Proteome of Arabidopsis thaliana suspension cells under phosphate starvation and after resupply of phosphate or phosphite [1-147 of 295]

Arabidopsis thaliana suspension-cultured cells were starved of phosphate and then given either phosphate or phosphite, and their proteins were compared by label-free quantification. Plants sense and take up phosphite (PO3-) through the same routes as phosphate (PO4-) but cannot use it as a phosphorus source. Phosphite therefore helps separate responses to sensing and transport from responses to actual phosphorus nutrition.

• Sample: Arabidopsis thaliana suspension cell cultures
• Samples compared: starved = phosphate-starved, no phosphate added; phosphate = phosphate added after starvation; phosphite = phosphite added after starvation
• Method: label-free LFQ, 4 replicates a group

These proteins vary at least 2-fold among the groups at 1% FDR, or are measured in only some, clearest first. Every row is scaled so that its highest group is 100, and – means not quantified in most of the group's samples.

• At1g78830 – EP1-like glycoprotein 2 [Q9ZVA2] [starved = 100, phosphate = 10, phosphite = 8]
• PHT1-4 – Inorganic phosphate transporter 1-4 [Q96303] [starved = 100, phosphate = 10, phosphite = 54]
• PAP17 – Purple acid phosphatase 17 [Q9SCX8] [starved = 100, phosphate = –, phosphite = 7]
• RH7 – DEAD-box ATP-dependent RNA helicase 7 [Q39189] [starved = 14, phosphate = 100, phosphite = 51]
• XYL1 – Alpha-xylosidase 1 [Q9S7Y7] [starved = 11, phosphate = 100, phosphite = 20]
• At3g23620 – Ribosome production factor 2 homolog [Q9LUG5] [starved = 11, phosphate = 100, phosphite = 48]
• At3g05500 – REF/SRPP-like protein At3g05500 [Q9MA63] [starved = 100, phosphate = 9, phosphite = 17]
• XTH4 – Xyloglucan endotransglucosylase/hydrolase protein 4 [Q39099] [starved = 100, phosphate = 56, phosphite = 16]
• At1g50920 – Nucleolar GTP-binding protein 1 [Q9C6I8] [starved = 13, phosphate = 100, phosphite = 61]
• At4g25730 – FtsJ-like methyltransferase family protein [AT4G25730] [starved = 18, phosphate = 100, phosphite = 70]
• NSN1 – Guanine nucleotide-binding protein-like NSN1 [Q9M8Z5] [starved = 17, phosphate = 100, phosphite = 55]
• CHI-B – Basic endochitinase B [P19171] [starved = 100, phosphate = 19, phosphite = 14]
• At2g40430 – Ribosome biogenesis protein NOP53 [O22892] [starved = 13, phosphate = 100, phosphite = 53]
• NUG2 – Nuclear/nucleolar GTPase 2 [Q9C923] [starved = 11, phosphate = 100, phosphite = 42]
• RH9 – DEAD-box ATP-dependent RNA helicase 9, mitochondrial [Q9LUW6] [starved = 16, phosphate = 100, phosphite = 87]
• PAP14 – Probable inactive purple acid phosphatase 14 [Q84LR6] [starved = 100, phosphate = 22, phosphite = 20]
• At4g34920 – PLC-like phosphodiesterases superfamily protein [AT4G34920] [starved = 100, phosphate = 13, phosphite = 20]
• AT1G29320 – Transducin/WD40 repeat-like superfamily protein [starved = 16, phosphate = 100, phosphite = 41]
• At3g57940 – RNA cytidine acetyltransferase 2 [Q9M2Q4] [starved = 20, phosphate = 100, phosphite = 65]
• PHT1-6 – Probable inorganic phosphate transporter 1-6 [Q9ZWT3] [starved = 100, phosphate = –, phosphite = 15]
• At4g39320 – microtubule-associated protein-like protein [AT4G39320] [starved = 17, phosphate = 24, phosphite = 100]
• NOC3 – Nucleolar complex-associated protein 3 [F4IDJ0] [starved = 14, phosphate = 100, phosphite = 41]
• APUM24 – Pumilio homolog 24 [Q9LRZ3] [starved = 23, phosphate = 100, phosphite = 75]
• RPL24C – Probable ribosome biogenesis protein RLP24 [O22165] [starved = 22, phosphate = 100, phosphite = 55]
• BGAL10 – Beta-galactosidase 10 [Q9FN08] [starved = 22, phosphate = 100, phosphite = 21]
• At5g04600 – RNA-binding (RRM/RBD/RNP motifs) family protein [AT5G04600] [starved = 18, phosphate = 100, phosphite = 39]
• AT4G37090 – UDP-N-acetylmuramoyl-L-alanyl-D-glutamate-2%2C 6-diaminopimelate ligase [starved = 19, phosphate = 100, phosphite = 54]
• BAM5 – Beta-amylase 5 [P25853] [starved = 100, phosphate = 26, phosphite = 38]
• RPL7A – Large ribosomal subunit protein uL30z [Q9SAI5] [starved = 20, phosphate = 100, phosphite = 74]
• At3g27400 – Putative pectate lyase 11 [Q9LTZ0] [starved = 21, phosphate = 100, phosphite = 90]
• At3g58660 – Ribosomal protein L1p/L10e family [AT3G58660] [starved = 20, phosphate = 100, phosphite = 49]
• PLC2 – Phosphoinositide phospholipase C 2 [Q39033] [starved = 100, phosphate = 19, phosphite = 38]
• At3g10530 – Transducin/WD40 repeat-like superfamily protein [AT3G10530] [starved = 22, phosphate = 100, phosphite = 57]
• ECT3 – YTH domain-containing protein ECT3 [F4K1Z0] [starved = 21, phosphate = 100, phosphite = 72]
• At1g04680 – Probable pectate lyase 1 [Q940Q1] [starved = 13, phosphate = 25, phosphite = 100]
• BRIX1-2/BRIX1-1 – Ribosome biogenesis protein BRX1 homolog 2 [Q9C928] [starved = 22, phosphate = 100, phosphite = 57]
• At3g06530 – Uncharacterized protein At3g06530 [Q9C8Z4] [starved = 29, phosphate = 100, phosphite = 81]
• At5g27330 – Prefoldin chaperone subunit family protein [AT5G27330] [starved = 19, phosphate = 100, phosphite = 74]
• NIH – DExH-box ATP-dependent RNA helicase DExH2 [F4IDQ6] [starved = 23, phosphate = 100, phosphite = 56]
• FUC95A – Alpha-L-fucosidase 2 [Q8L7W8] [starved = 29, phosphate = 100, phosphite = 18]
• RH5 – DEAD-box ATP-dependent RNA helicase 5 [Q9C551] [starved = 31, phosphate = 100, phosphite = 77]
• BGLU15 – Beta-glucosidase 15 [O64879] [starved = 59, phosphate = 100, phosphite = 29]
• AT3G57000.1 – nucleolar essential protein-like protein [starved = 17, phosphate = 100, phosphite = 29]
• At2g31410 – coiled-coil protein [AT2G31410] [starved = 16, phosphate = 100, phosphite = 51]
• PATL4 – Patellin-4 [Q94C59] [starved = 32, phosphate = 100, phosphite = 76]
• RH32 – DEAD-box ATP-dependent RNA helicase 32 [Q9FFT9] [starved = 19, phosphate = 100, phosphite = 47]
• CK1 – Probable choline kinase 1 [Q9M9H6] [starved = 23, phosphate = 100, phosphite = 89]
• At5g22100 – Probable RNA 3'-terminal phosphate cyclase-like protein [Q9C578] [starved = 19, phosphate = 100, phosphite = 45]
• AT3G11450.1 – DnaJ and Myb-like DNA-binding domain-containing protein [starved = 25, phosphate = 100, phosphite = 36]
• At3g51980 – ARM repeat superfamily protein [AT3G51980] [starved = 100, phosphate = 24, phosphite = 36]
• UGT72B1 – UDP-glycosyltransferase 72B1 [Q9M156] [starved = 100, phosphate = 25, phosphite = 68]
• SCPL45 – Serine carboxypeptidase-like 45 [Q93Y09] [starved = 62, phosphate = 100, phosphite = 29]
• NOP2A – 25S rRNA (cytosine-C(5))-methyltransferase NOP2A [Q9FG73] [starved = 28, phosphate = 100, phosphite = 85]
• At2g21440 – RNA-binding (RRM/RBD/RNP motifs) family protein [AT2G21440] [starved = 23, phosphate = 100, phosphite = 43]
• At2g42690 – Phospholipase A1-IIdelta [Q9SJI7] [starved = 100, phosphate = 28, phosphite = 49]
• SQD2 – Sulfoquinovosyl transferase SQD2 [Q8S4F6] [starved = 100, phosphate = 26, phosphite = 56]
• NLE1 – Notchless protein homolog [Q9FLX9] [starved = 27, phosphate = 100, phosphite = 47]
• PCAP2 – Plasma membrane-associated cation-binding protein 2 [Q9LU05] [starved = 100, phosphate = 8, phosphite = 19]
• BGAL3 – Beta-galactosidase 3 [Q9SCV9] [starved = 31, phosphate = 100, phosphite = 67]
• HDT4 – Histone deacetylase HDT4 [Q9M4T3] [starved = 29, phosphate = 100, phosphite = 76]
• PWP2 – Periodic tryptophan protein 2 [Q8VYZ5] [starved = 33, phosphate = 100, phosphite = 93]
• MP3 – Probable steroid-binding protein 3 [Q9SK39] [starved = 100, phosphate = 34, phosphite = 28]
• At5g08420 – RNA-binding KH domain-containing protein [AT5G08420] [starved = 23, phosphate = 100, phosphite = 43]
• AT1G25260.1 – Ribosomal protein L10 family protein [starved = 28, phosphate = 100, phosphite = 59]
• At1g36730 – Probable eukaryotic translation initiation factor 5-1 [Q9C8F1] [starved = 25, phosphate = 100, phosphite = 55]
• NRPA1 – DNA-directed RNA polymerase I subunit 1 [Q9SVY0] [starved = 30, phosphate = 100, phosphite = 85]
• PAP25 – Purple acid phosphatase 25 [O23244] [starved = 100, phosphate = 36, phosphite = 64]
• At2g28600 – P-loop containing nucleoside triphosphate hydrolases superfamily protein [AT2G28600] [starved = 29, phosphate = 100, phosphite = 61]
• PGDH2 – D-3-phosphoglycerate dehydrogenase 2, chloroplastic [O04130] [starved = 100, phosphate = 31, phosphite = 59]
• PRXIIC/PRXIID – Peroxiredoxin-2C [Q9SRZ4] [starved = 100, phosphate = 22, phosphite = 30]
• SQD1 – UDP-sulfoquinovose synthase, chloroplastic [O48917] [starved = 100, phosphate = 34, phosphite = 75]
• At1g60730 – Probable aldo-keto reductase 5 [Q9ASZ9] [starved = 100, phosphate = 36, phosphite = 57]
• At1g78850/At1g78860 – EP1-like glycoprotein 3 [Q9ZVA4] [starved = 54, phosphate = 100, phosphite = 36]
• ENODL15 – Early nodulin-like protein 15 [Q9SZ51] [starved = 100, phosphate = 52, phosphite = 27]
• At2g18900 – Transducin/WD40 repeat-like superfamily protein [AT2G18900] [starved = 35, phosphate = 100, phosphite = 78]
• SBT1.8 – Subtilisin-like protease SBT1.8 [Q9ZUF6] [starved = 35, phosphate = 100, phosphite = 27]
• RBP47A – Polyadenylate-binding protein RBP47A [F4I3B3] [starved = 34, phosphate = 100, phosphite = 65]
• AT1G60850.4 – DNA-directed RNA polymerase family protein [starved = 33, phosphate = 100, phosphite = 67]
• PFP-BETA2 – Pyrophosphate--fructose 6-phosphate 1-phosphotransferase subunit beta 2 [F4JGR5] [starved = 100, phosphate = 31, phosphite = 55]
• DHAR1 – Glutathione S-transferase DHAR1, mitochondrial [Q9FWR4] [starved = 100, phosphate = 35, phosphite = 44]
• TBL36 – Protein trichome birefringence-like 36 [Q940H3] [starved = 18, phosphate = 100, phosphite = 39]
• ACC2 – Acetyl-CoA carboxylase 2 [F4I1L3] [starved = 37, phosphate = 100, phosphite = 54]
• AT5G38720.1 – ribosomal RNA-processing 7 protein [starved = 32, phosphate = 100, phosphite = 63]
• At1g23280 – MAK16 protein-like protein [AT1G23280] [starved = 30, phosphate = 100, phosphite = 68]
• PHF1 – SEC12-like protein 1 [Q8GYE0] [starved = 100, phosphate = 43, phosphite = 83]
• ASPG1 – Protein ASPARTIC PROTEASE IN GUARD CELL 1 [Q9LS40] [starved = 24, phosphate = 100, phosphite = 52]
• AGAL1 – Alpha-galactosidase 1 [Q9FT97] [starved = 100, phosphate = 54, phosphite = 31]
• LA1 – La protein 1 [Q93ZV7] [starved = 41, phosphate = 100, phosphite = 74]
• XTH18/XTH17/XTH19 – Probable xyloglucan endotransglucosylase/hydrolase protein 18 [Q9M0D2] [starved = 40, phosphate = 100, phosphite = 67]
• ABCF1 – ABC transporter F family member 1 [Q9FJH6] [starved = 38, phosphate = 100, phosphite = 77]
• AT3G56990.2 – embryo sac development arrest 7 [starved = 31, phosphate = 100, phosphite = 69]
• SPS1 – Sucrose-phosphate synthase 1 [Q94BT0] [starved = 100, phosphate = 43, phosphite = 55]
• CCOAOMT1 – Caffeoyl-CoA O-methyltransferase 1 [O49499] [starved = 36, phosphate = 54, phosphite = 100]
• ADK – Adenylate kinase 1, chloroplastic [Q9ZUU1] [starved = 28, phosphate = 71, phosphite = 100]
• RRP5 – rRNA biogenesis protein RRP5 [F4J8K6] [starved = 36, phosphate = 100, phosphite = 72]
• DGR2 – Protein DUF642 L-GALACTONO-1,4-LACTONE-RESPONSIVE GENE 2 [Q94F20] [starved = 40, phosphate = 82, phosphite = 100]
• AT1G15420.2 – WD repeat protein [starved = 28, phosphate = 100, phosphite = 83]
• AT4G30330 – Small nuclear ribonucleoprotein family protein [starved = 21, phosphate = 100, phosphite = 33]
• FLA13 – Fasciclin-like arabinogalactan protein 13 [Q9FFH6] [starved = 100, phosphate = 38, phosphite = 55]
• PAP24 – Probable inactive purple acid phosphatase 24 [Q8H1R2] [starved = 100, phosphate = 39, phosphite = 76]
• At1g42440 – pre-rRNA-processing TSR1-like protein [AT1G42440] [starved = 38, phosphate = 100, phosphite = 87]
• PRMT12 – Probable protein arginine N-methyltransferase 1.2 [O82210] [starved = 30, phosphate = 100, phosphite = 59]
• ALY3 – THO complex subunit 4C [Q94EH8] [starved = 34, phosphate = 100, phosphite = 57]
• RFS6 – Probable galactinol--sucrose galactosyltransferase 6 [Q8RX87] [starved = 29, phosphate = 100, phosphite = 36]
• NCER2 – Neutral ceramidase 2 [Q304B9] [starved = 39, phosphate = 100, phosphite = 43]
• PES – Pescadillo homolog [Q9LYK7] [starved = 31, phosphate = 100, phosphite = 77]
• RH16 – DEAD-box ATP-dependent RNA helicase 16 [Q9SW44] [starved = 38, phosphate = 100, phosphite = 70]
• APR3 – 5'-adenylylsulfate reductase 3, chloroplastic [P92980] [starved = 29, phosphate = 29, phosphite = 100]
• AIG2LB – AIG2-like protein B [Q9FIX1] [starved = 100, phosphate = 42, phosphite = 39]
• At5g15750 – Alpha-L RNA-binding motif/Ribosomal protein S4 family protein [AT5G15750] [starved = 31, phosphate = 100, phosphite = 56]
• RBP47B – Polyadenylate-binding protein RBP47B [Q0WW84] [starved = 38, phosphate = 100, phosphite = 75]
• PAP12 – Fe(3+)-Zn(2+) purple acid phosphatase 12 [Q38924] [starved = 100, phosphate = 38, phosphite = 77]
• RH29 – Putative DEAD-box ATP-dependent RNA helicase 29 [O49289] [starved = 29, phosphate = 100, phosphite = 43]
• AOX1A/AOX1B – Ubiquinol oxidase 1a, mitochondrial [Q39219] [starved = 100, phosphate = 44, phosphite = 81]
• ERD14 – Dehydrin ERD14 [P42763] [starved = 93, phosphate = 100, phosphite = 43]
• ANN1 – Annexin D1 [Q9SYT0] [starved = 100, phosphate = 35, phosphite = 57]
• At4g15770 – RNA binding protein [AT4G15770] [starved = 23, phosphate = 100, phosphite = 40]
• At5g19440 – NAD(P)-binding Rossmann-fold superfamily protein [AT5G19440] [starved = 100, phosphate = 41, phosphite = 58]
• RH14 – DEAD-box ATP-dependent RNA helicase 14 [Q8H136] [starved = 43, phosphate = 100, phosphite = 69]
• OMT1 – Flavone 3'-O-methyltransferase 1 [Q9FK25] [starved = 36, phosphate = 100, phosphite = 74]
• At2g39080 – NAD(P)-binding Rossmann-fold superfamily protein [AT2G39080] [starved = 100, phosphate = 38, phosphite = 38]
• At5g20400 – 2-oxoglutarate (2OG) and Fe(II)-dependent oxygenase superfamily protein [AT5G20400] [starved = 100, phosphate = 37, phosphite = 52]
• THI1 – Thiamine thiazole synthase, chloroplastic [Q38814] [starved = 100, phosphate = 43, phosphite = 92]
• AT5G06110 – DnaJ and myb-like DNA-binding domain-containing protein [starved = 36, phosphate = 100, phosphite = 58]
• NOF1 – Protein NUCLEOLAR FACTOR 1 [Q8H1E7] [starved = 34, phosphate = 100, phosphite = 83]
• AT5G17270.1 – Protein prenylyltransferase superfamily protein [starved = 40, phosphate = 100, phosphite = 75]
• At1g60690 – Probable aldo-keto reductase 3 [O22707] [starved = 100, phosphate = 26, phosphite = 33]
• CYP18-3 – Peptidyl-prolyl cis-trans isomerase CYP18-3 [P34790] [starved = 100, phosphate = 45, phosphite = 45]
• MDN1 – Midasin [A0A1P8AUY4] [starved = 35, phosphate = 100, phosphite = 69]
• GSTF10 – Glutathione S-transferase F10 [P42761] [starved = 100, phosphate = 49, phosphite = 70]
• VTC4 – Inositol-phosphate phosphatase [Q9M8S8] [starved = 100, phosphate = 41, phosphite = 62]
• At3g12860 – NOP56-like pre RNA processing ribonucleoprotein [AT3G12860] [starved = 31, phosphate = 100, phosphite = 74]
• PER21 – Peroxidase 21 [Q42580] [starved = 91, phosphate = 100, phosphite = 43]
• At2g37990 – Ribosome biogenesis regulatory protein homolog [Q9SH88] [starved = 21, phosphate = 100, phosphite = 53]
• REIL2 – Cytoplasmic 60S subunit biogenesis factor REI1 homolog 2 [Q9ZQ18] [starved = 36, phosphate = 100, phosphite = 81]
• CP12-1 – Calvin cycle protein CP12-1, chloroplastic [O22914] [starved = 98, phosphate = 100, phosphite = 30]
• AT3G07720.1 – Galactose oxidase/kelch repeat superfamily protein [starved = 100, phosphate = 39, phosphite = 46]
• ACX2 – Acyl-coenzyme A oxidase 2, peroxisomal [O65201] [starved = 37, phosphate = 100, phosphite = 40]
• At5g55050 – GDSL esterase/lipase At5g55050 [Q9FIA1] [starved = 36, phosphate = 69, phosphite = 100]
• AT1G03220.1 – Eukaryotic aspartyl protease family protein [starved = 42, phosphate = 100, phosphite = 67]
• LARP1A – La-related protein 1A [Q940X9] [starved = 41, phosphate = 100, phosphite = 71]
• TIM23-2 – Mitochondrial import inner membrane translocase subunit TIM23-2 [Q38820] [starved = 40, phosphate = 100, phosphite = 72]
• FAD-OXR – Berberine bridge enzyme-like 22 [Q9SUC6] [starved = 45, phosphate = 100, phosphite = 34]
• AT5G22460.3 – alpha/beta-Hydrolases superfamily protein [starved = 100, phosphate = 43, phosphite = 88]
• PLPZETA2 – Phospholipase D zeta 2 [Q9M9W8] [starved = 100, phosphate = –, phosphite = 26]
• SUS4 – Sucrose synthase 4 [Q9LXL5] [starved = 100, phosphate = 44, phosphite = 64]
• SGPP – Haloacid dehalogenase-like hydrolase domain-containing protein Sgpp [Q9ZVJ5] [starved = 100, phosphate = 41, phosphite = 63]

Classic phosphate-starvation proteins are highest in the starved cells. These include the high-affinity transporters PHT1-4 and PHT1-6 and the purple acid phosphatases PAP17 and PAP14, and PAP17 and PHT1-6 were not detected after phosphate resupply. Phosphate-fed cells instead peak in ribosome biogenesis and nucleolar factors such as NOC3, NUG2, NSN1, PWP2 and RH7, and phosphite-treated cells usually fall in between for these.